Title: Human HFFF-TERT fibroblast proteome during modified vaccinia Ankara infection, with AraC or heat-inactivated virus (rows 1–127 of 509)

Telomerase-immortalised human foreskin fibroblasts were infected with modified vaccinia Ankara (MVA), the attenuated vaccinia strain used as a smallpox and mpox vaccine, which enters human cells but cannot complete its replication cycle in them. Cells were sampled from 2 to 18 hours after infection, alongside cells infected in the presence of cytosine arabinoside (AraC), which blocks viral DNA replication and so limits the virus to early gene expression. A third series used heat-inactivated virus, whose particles enter cells but express no viral genes. Mock-infected cells were harvested at 12 hours.

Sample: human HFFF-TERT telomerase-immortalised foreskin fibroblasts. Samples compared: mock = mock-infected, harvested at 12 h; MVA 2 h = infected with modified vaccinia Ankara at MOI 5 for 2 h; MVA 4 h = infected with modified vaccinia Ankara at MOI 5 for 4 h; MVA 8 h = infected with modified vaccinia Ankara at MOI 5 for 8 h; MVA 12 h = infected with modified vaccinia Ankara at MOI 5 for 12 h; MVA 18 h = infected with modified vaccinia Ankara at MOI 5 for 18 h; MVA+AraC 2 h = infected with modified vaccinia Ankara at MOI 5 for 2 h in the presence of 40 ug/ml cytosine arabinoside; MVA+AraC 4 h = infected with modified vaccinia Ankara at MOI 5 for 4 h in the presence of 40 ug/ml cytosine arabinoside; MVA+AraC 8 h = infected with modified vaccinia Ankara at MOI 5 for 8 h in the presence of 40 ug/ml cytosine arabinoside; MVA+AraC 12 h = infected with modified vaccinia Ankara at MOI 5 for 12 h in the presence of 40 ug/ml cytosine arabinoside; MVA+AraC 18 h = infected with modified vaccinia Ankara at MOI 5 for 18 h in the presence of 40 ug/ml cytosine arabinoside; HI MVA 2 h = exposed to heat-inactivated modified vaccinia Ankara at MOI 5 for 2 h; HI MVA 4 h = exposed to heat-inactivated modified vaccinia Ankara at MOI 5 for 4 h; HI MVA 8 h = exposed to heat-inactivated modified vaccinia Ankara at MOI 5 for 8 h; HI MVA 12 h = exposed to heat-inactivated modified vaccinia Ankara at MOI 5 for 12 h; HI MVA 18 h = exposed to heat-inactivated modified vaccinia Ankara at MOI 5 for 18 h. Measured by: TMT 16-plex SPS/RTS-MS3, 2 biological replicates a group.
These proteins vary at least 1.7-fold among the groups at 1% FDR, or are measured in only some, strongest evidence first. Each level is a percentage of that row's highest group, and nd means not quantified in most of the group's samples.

gene,protein,organism,mock,MVA 2 h,MVA 4 h,MVA 8 h,MVA 12 h,MVA 18 h,MVA+AraC 2 h,MVA+AraC 4 h,MVA+AraC 8 h,MVA+AraC 12 h,MVA+AraC 18 h,HI MVA 2 h,HI MVA 4 h,HI MVA 8 h,HI MVA 12 h,HI MVA 18 h
MVA153,30 kDa secreted glycoprotein,Vaccinia virus,nd,61,82,43,29,29,63,100,77,60,43,<1,<1,1,2,3
MVA095,Late gene transcription factor VLTF-4,Vaccinia virus,nd,25,50,71,81,88,24,53,88,100,100,2,2,2,2,3
OPG112,Late protein OPG112,Vaccinia virus,nd,4,42,85,99,100,3,14,43,51,49,2,1,1,1,2
OPG077,Telomere-binding protein OPG077,Vaccinia virus,nd,5,31,69,93,100,4,16,55,77,84,3,3,3,2,4
MVA050,Double-stranded RNA binding protein,Vaccinia virus,nd,32,45,55,63,74,32,57,80,89,100,3,3,4,4,5
ACAM3000_MVA_052,Protein E5,Vaccinia virus,nd,75,31,9,7,9,77,100,46,30,25,<1,2,3,3,3
ACAM3000_MVA_176,Soluble interferon-gamma receptor-like,Vaccinia virus,nd,40,53,54,54,60,40,75,96,98,100,2,2,3,2,4
OPG125,Scaffold protein OPG125,Vaccinia virus,nd,3,13,46,80,100,2,6,14,19,20,2,2,1,1,2
MVA159,Putative 27.6k protein,Vaccinia virus,nd,41,59,63,70,64,43,78,95,100,98,4,4,4,4,5
MVA008,Interleukin-18-binding protein,Vaccinia virus,nd,34,53,55,58,61,32,75,98,95,100,3,3,4,3,5
MVA064,30k DNA binding phosphoprotein,Vaccinia virus,nd,24,41,51,57,57,23,57,88,93,100,3,3,3,3,4
OPG080,Ribonucleoside-diphosphate reductase large subunit,Vaccinia virus,nd,49,65,66,70,73,50,82,89,90,100,4,3,4,4,6
MVA074,Putative 49.8k protein,Vaccinia virus,nd,59,77,82,95,89,57,77,91,100,89,1,1,3,2,5
MVA117,Putative 43.1k protein,Vaccinia virus,nd,7,49,87,100,69,5,22,71,94,94,4,3,3,3,4
OPG174,3 beta-hydroxysteroid dehydrogenase/Delta 5-->4-isomerase,Vaccinia virus,nd,68,81,86,90,87,73,92,99,100,98,6,6,7,8,8
OPG190,Protein OPG190,Vaccinia virus,nd,9,18,65,100,94,9,10,11,15,14,4,4,3,4,5
OASL,2'-5'-oligoadenylate synthase-like protein,Homo sapiens,2,3,4,5,4,6,3,6,20,41,57,2,3,7,29,100
OPG138,25 kDa core protein OPG138,Vaccinia virus,nd,4,15,48,86,100,4,7,17,24,24,3,4,3,3,3
IFIT2,Interferon-induced protein with tetratricopeptide repeats 2,Homo sapiens,2,3,5,5,5,6,3,10,35,50,44,3,3,12,49,100
OPG093,Late transcription factor 1,Vaccinia virus,nd,5,44,80,100,98,4,18,51,70,66,3,3,3,3,4
MVA017,Putative 20.8k protein,Vaccinia virus,nd,4,14,71,100,69,4,4,9,19,20,2,2,<1,<1,2
MVA102,Primase D5,Vaccinia virus,nd,35,56,74,88,97,35,63,92,100,98,9,8,9,9,11
MVA145,EEV glycoprotein,Vaccinia virus,nd,12,19,58,100,88,11,12,13,22,25,5,5,5,3,4
OPG071,DNA polymerase,Vaccinia virus,nd,33,64,83,94,81,32,71,97,100,94,9,8,9,9,11
MVA036,Protein F7,Vaccinia virus,nd,38,48,63,66,80,31,53,74,87,100,4,4,5,4,6
MVA021,Alpha-amanitin sensitive protein,Vaccinia virus,nd,72,70,52,46,46,72,100,79,62,57,4,4,5,5,6
OPG027,Interferon antagonist OPG027,Vaccinia virus,nd,58,69,83,91,100,60,68,75,71,71,5,5,6,6,8
MVA185,Putative 39.6k protein,Vaccinia virus,nd,44,67,68,69,48,45,83,100,87,49,3,<1,4,3,5
OPG088,Glutaredoxin-2,Vaccinia virus,nd,8,19,62,100,86,8,10,15,21,18,6,6,5,5,5
MVA132R,DNA polymerase processivity factor component A20,Vaccinia virus,nd,37,57,73,90,85,35,64,92,100,99,7,6,7,8,9
MVA142,Putative 14.4k protein,Vaccinia virus,nd,49,62,70,73,68,47,77,96,100,93,5,3,5,5,7
ACAM3000_MVA_187,IFN-alpha/beta-receptor-like secreted glycoprotein,Vaccinia virus,nd,45,65,59,57,60,44,82,100,92,89,4,4,5,6,6
VLTF2,Viral late gene transcription factor 2,Vaccinia virus,nd,7,42,76,92,100,6,20,62,80,81,5,4,4,4,6
MVA046,Protein F16,Vaccinia virus,nd,60,67,39,30,24,64,100,76,49,33,4,4,6,5,6
OPG146,Protein OPG146,Vaccinia virus,nd,4,10,44,83,100,4,4,7,13,15,4,4,3,3,4
MVA175,21kDa protein,Vaccinia virus,nd,6,9,41,84,100,6,6,7,10,12,5,6,4,5,6
OPG137,Protein OPG137,Vaccinia virus,nd,11,20,57,99,100,11,12,17,23,21,8,8,6,6,7
MX1,Interferon-induced GTP-binding protein Mx1,Homo sapiens,2,3,2,3,3,7,3,2,3,3,8,2,2,5,25,100
MVA186R,Ankyrin repeat protein B18,Vaccinia virus,nd,93,58,41,36,24,100,71,37,25,18,3,3,5,6,6
RPO132,DNA-directed RNA polymerase 133 kDa polypeptide,Vaccinia virus,nd,77,73,59,61,59,76,100,90,78,70,8,8,10,9,10
OPG057,Envelope phospholipase OPG057,Vaccinia virus,nd,14,23,69,100,100,13,14,16,22,22,6,6,5,5,6
OPG187,B1 kinase,Vaccinia virus,nd,40,58,67,74,77,41,71,87,97,100,4,4,5,5,7
OPG075,Glutaredoxin-1,Vaccinia virus,nd,10,14,43,82,100,9,10,12,18,24,6,6,5,4,5
MVA138,14k membrane protein,Vaccinia virus,nd,16,17,45,84,100,15,15,16,21,23,7,7,6,7,7
ISG20,Interferon-stimulated gene 20 kDa protein,Homo sapiens,1,1,2,2,2,4,1,3,8,12,16,1,1,3,19,100
OPG056,Protein OPG056,Vaccinia virus,nd,48,68,79,77,61,48,80,100,86,68,9,9,9,9,12
OPG180,DNA ligase,Vaccinia virus,nd,24,51,69,78,86,22,49,84,97,100,11,9,10,9,12
MVA037,IActA-like proline repeat-containing protein,Vaccinia virus,nd,19,33,74,100,81,18,34,32,33,28,7,7,6,5,6
MVA129R,Transcript termination protein A18,Vaccinia virus,nd,21,75,100,100,79,19,40,62,57,45,7,6,7,7,8
MVA144,EEV glycoprotein,Vaccinia virus,nd,78,81,93,100,83,65,86,93,91,77,1,<1,2,2,4
IFI44,Interferon-induced protein 44,Homo sapiens,4,5,11,13,11,11,5,20,45,53,58,5,4,15,69,100
OPG066,DNA-directed RNA polymerase 30 kDa polypeptide,Vaccinia virus,nd,50,61,74,87,98,48,71,90,98,100,10,10,10,10,10
OPG048,Ribonucleoside-diphosphate reductase small chain,Vaccinia virus,nd,33,51,60,66,57,32,61,90,96,100,7,6,8,7,9
OPG116,Uracil-DNA glycosylase,Vaccinia virus,nd,28,64,80,93,88,30,70,98,100,95,<1,<1,<1,<1,3
IFIT3,Interferon-induced protein with tetratricopeptide repeats 3,Homo sapiens,4,4,6,6,6,7,4,9,23,32,34,4,4,12,43,100
MVA093,IMV heparin binding surface protein,Vaccinia virus,nd,25,27,64,100,96,18,20,22,30,33,5,7,7,6,8
MVA109L,mRNA-capping enzyme regulatory subunit,Vaccinia virus,nd,47,74,84,91,84,47,79,100,100,94,15,14,14,13,14
OPG105,DNA-directed RNA polymerase 147 kDa polypeptide,Vaccinia virus,nd,47,68,79,91,88,45,71,91,99,100,10,10,11,10,11
TMK,Thymidylate kinase,Vaccinia virus,nd,62,73,62,58,58,61,96,100,82,70,10,10,11,11,12
RPO35,DNA-directed RNA polymerase 35 kDa subunit,Vaccinia virus,nd,37,65,75,85,90,43,63,80,95,100,11,10,12,11,12
OPG113,mRNA-capping enzyme catalytic subunit,Vaccinia virus,nd,47,67,75,86,84,46,78,95,100,95,12,11,12,11,12
RAP94,RNA polymerase-associated transcription-specificity factor RAP94,Vaccinia virus,nd,19,28,62,95,100,18,20,21,26,24,8,8,7,6,6
ISG15,Ubiquitin-like protein ISG15,Homo sapiens,4,4,5,5,5,6,4,5,7,9,11,4,4,8,27,100
OPG201,Interleukin-1-binding protein,Vaccinia virus,nd,5,12,59,89,100,5,6,5,6,7,3,3,3,2,3
IFIT1,Antiviral innate immune response effector IFIT1,Homo sapiens,4,5,6,7,6,8,5,8,17,22,23,5,4,13,45,100
MVA148,Putative 29.8k protein,Vaccinia virus,nd,60,70,77,78,90,61,76,85,89,100,9,9,10,11,12
MVA019,Putative 18.2k protein,Vaccinia virus,nd,87,87,61,49,37,91,100,76,57,39,10,10,12,12,11
OPG046,Deoxyuridine 5'-triphosphate nucleotidohydrolase,Vaccinia virus,nd,38,51,52,53,54,36,69,92,94,100,8,7,9,8,9
MVA162R,Protein A49,Vaccinia virus,nd,35,48,80,100,97,34,54,68,66,56,3,3,3,4,5
OPG040,Superinfection exclusion protein,Vaccinia virus,nd,27,75,94,95,90,23,62,95,100,85,8,6,8,8,10
OPG094,Entry-fusion complex protein OPG094,Vaccinia virus,nd,43,55,86,100,87,29,35,36,41,33,7,8,7,7,8
ACAM3000_MVA_059,CPXV078 protein,Vaccinia virus,nd,80,55,38,36,26,83,100,49,37,29,6,7,8,8,9
OPG127,Viral late gene transcription factor 3,Vaccinia virus,nd,13,66,61,36,26,10,38,99,100,69,6,4,5,6,7
MVA058,Putative 14.9k protein,Vaccinia virus,nd,16,47,77,100,97,18,26,41,47,41,10,10,9,9,10
MVA072,IBT-dependent protein,Vaccinia virus,nd,23,56,77,90,90,23,42,80,100,100,14,11,13,13,13
OPG044,Protein K7,Vaccinia virus,nd,68,85,90,89,85,67,87,100,98,89,2,2,4,3,5
MVA133R,Holliday junction resolvase,Vaccinia virus,nd,22,34,79,100,67,22,23,24,31,28,15,14,11,11,11
VITF3L,Intermediate transcription factor 3 large subunit,Vaccinia virus,nd,61,79,82,90,89,62,91,98,100,91,9,8,10,10,12
MVA113,Putative 8.9k protein,Vaccinia virus,nd,26,30,53,78,100,25,26,27,37,40,13,14,12,11,11
MVA115,39kDa core protein,Vaccinia virus,nd,36,41,68,95,100,37,41,43,50,53,16,18,15,14,14
MVA057,Sulfhydryl oxidase,Vaccinia virus,nd,30,32,54,77,100,28,30,30,34,35,16,16,15,15,15
OPG185,Protein OPG185,Vaccinia virus,nd,26,43,64,79,87,23,54,87,99,100,7,6,7,7,8
OPG131,DNA-directed RNA polymerase 19 kDa subunit,Vaccinia virus,nd,39,67,76,88,95,43,73,99,100,100,16,15,15,14,15
OPG047,Immune evasion protein OPG047,Vaccinia virus,nd,92,67,69,75,52,96,100,62,46,38,5,6,7,6,7
MVA127L,Virion membrane protein A16,Vaccinia virus,nd,25,65,78,70,54,18,45,100,87,64,9,8,9,7,9
MVA147,EEV membrane protein,Vaccinia virus,nd,67,76,83,84,76,60,87,99,100,91,17,17,17,19,20
MVA128,23k IMV membrane protein,Vaccinia virus,nd,43,43,76,100,97,26,31,32,33,33,7,8,7,6,7
MVA156,Putative 8.8k protein,Vaccinia virus,nd,30,46,53,57,63,28,57,86,95,100,7,6,7,6,8
MX2,Interferon-induced GTP-binding protein Mx2,Homo sapiens,4,4,5,5,6,7,4,5,6,6,8,4,4,7,27,100
NPH1,Nucleoside triphosphatase I,Vaccinia virus,nd,19,32,59,88,100,19,22,29,32,28,10,10,9,8,8
OPG101,Thymidine kinase,Vaccinia virus,nd,37,50,61,68,83,36,58,80,90,100,2,<1,2,2,4
ACAM3000_MVA_033,Pox_I6 domain-containing protein,Vaccinia virus,nd,44,58,73,93,100,41,66,89,93,80,9,9,10,9,11
OPG050,Protein OPG050,Vaccinia virus,nd,100,55,60,62,45,99,87,38,32,24,9,10,10,12,13
IFIH1,Interferon-induced helicase C domain-containing protein 1,Homo sapiens,6,5,6,7,6,8,6,10,26,31,26,5,5,12,54,100
MVA179,Putative 8.5k protein,Vaccinia virus,nd,70,81,82,84,73,69,89,100,95,81,7,6,8,8,8
OPG090,DNA-directed RNA polymerase 7 kDa subunit,Vaccinia virus,nd,77,69,59,68,73,76,100,74,72,78,8,8,10,9,11
RIGI,Antiviral innate immune response receptor RIG-I,Homo sapiens,6,7,7,8,8,9,7,8,14,21,27,7,6,10,34,100
MVA091,Protein tyrosine/serin phosphatase,Vaccinia virus,nd,22,29,67,100,89,22,20,18,23,21,14,15,12,10,10
OPG119,DNA-directed RNA polymerase 18 kDa subunit,Vaccinia virus,nd,40,67,77,90,100,44,66,86,86,83,6,7,7,6,5
MVA006L,Protein C10,Vaccinia virus,nd,77,58,42,30,21,92,100,54,24,18,<1,5,5,5,4
OPG019,Pro-vaccinia growth factor,Vaccinia virus,nd,100,49,29,28,27,88,98,57,45,42,14,14,15,16,16
ACAM3000_MVA_085,Virion protein,Vaccinia virus,nd,32,44,77,100,97,32,33,37,38,33,15,16,12,12,11
OPG118,Early transcription factor 70 kDa subunit,Vaccinia virus,nd,32,58,79,94,100,30,39,52,53,43,16,16,15,15,14
FBXO22,F-box only protein 22,Homo sapiens,98,26,22,21,18,20,30,18,18,17,21,95,100,95,94,86
PTGS2,Prostaglandin G/H synthase 2,Homo sapiens,7,9,14,13,10,11,10,24,64,96,100,9,11,20,29,32
OPG102,Cap-specific mRNA (nucleoside-2'-O-)-methyltransferase,Vaccinia virus,nd,50,75,79,83,64,51,84,100,94,73,22,21,22,20,19
MVA114,Major core protein 4b,Vaccinia virus,nd,47,48,65,96,100,44,44,33,35,35,19,21,17,16,13
MVA083,25 kDa major core protein,Vaccinia virus,nd,46,51,70,94,100,46,51,51,57,55,24,25,23,21,18
ACAM3000_MVA_121,Major core protein 4a precursor,Vaccinia virus,nd,50,54,71,100,97,49,52,48,51,51,21,23,21,19,17
ANGPTL2,Angiopoietin-related protein 2,Homo sapiens,25,16,13,11,9,9,16,13,12,9,13,29,28,28,43,100
OAS2,2'-5'-oligoadenylate synthase 2,Homo sapiens,3,4,5,5,5,7,4,6,9,9,10,4,4,8,26,100
ZC3HAV1,Zinc finger CCCH-type antiviral protein 1,Homo sapiens,13,13,13,13,13,13,13,15,34,65,100,14,14,18,32,51
MVA174,Ankyrin-like,Vaccinia virus,nd,43,61,62,62,49,38,78,100,93,87,7,6,7,6,8
OPG133,Early transcription factor 82 kDa subunit,Vaccinia virus,nd,36,45,67,90,100,34,38,37,40,36,17,17,16,15,13
MVA088,DNA-directed RNA polymerase subunit,Vaccinia virus,nd,38,59,71,89,90,46,66,89,100,98,17,17,16,17,17
MVA025,DNA nicking-joining enzyme,Vaccinia virus,nd,28,67,82,93,93,27,44,76,100,95,21,19,21,21,23
IL6,Interleukin-6,Homo sapiens,4,5,5,4,3,5,7,12,34,88,100,6,6,8,11,31
OPG063,Poly(A) polymerase catalytic subunit,Vaccinia virus,nd,46,64,80,96,100,47,63,81,93,87,14,14,13,13,12
TOP1,DNA topoisomerase 1B,Vaccinia virus,nd,38,39,59,88,100,36,33,30,31,30,21,24,21,18,16
MYCBP2,E3 ubiquitin-protein ligase MYCBP2,Homo sapiens,98,92,85,49,33,31,95,91,91,92,90,100,97,95,96,100
MVA047,11k DNA binding phosphoprotein,Vaccinia virus,nd,55,55,74,100,93,43,49,49,48,39,16,19,19,20,17
MVA155,Membrane glycoprotein,Vaccinia virus,nd,18,65,85,85,81,14,38,82,100,85,13,11,12,10,12
OPG084,RNA helicase NPH-II,Vaccinia virus,nd,56,76,86,100,88,53,61,59,63,52,21,20,18,16,15
MVA077L,Assembly protein G7,Vaccinia virus,nd,37,39,70,100,92,37,31,29,35,34,23,22,18,17,15
MVA154R,Profilin,Vaccinia virus,nd,67,76,95,100,72,64,70,69,70,60,37,40,32,31,24
OPG085,Metalloendopeptidase OPG085,Vaccinia virus,nd,32,43,70,100,99,32,35,30,31,26,14,13,12,11,10
NUP62,Nuclear pore glycoprotein p62,Homo sapiens,91,86,58,33,27,27,93,88,84,80,81,92,93,92,94,100

Viral late proteins such as scaffold protein OPG125 and 25 kDa core protein OPG138 climb steadily with live virus but stay low under AraC, while early proteins such as E5 and the alpha-amanitin sensitive protein peak early and persist when replication is blocked. Interferon-induced OASL and IFIT2 rise most with heat-inactivated virus and partly under AraC, but stay near baseline with fully active virus, consistent with viral post-replicative genes suppressing this response.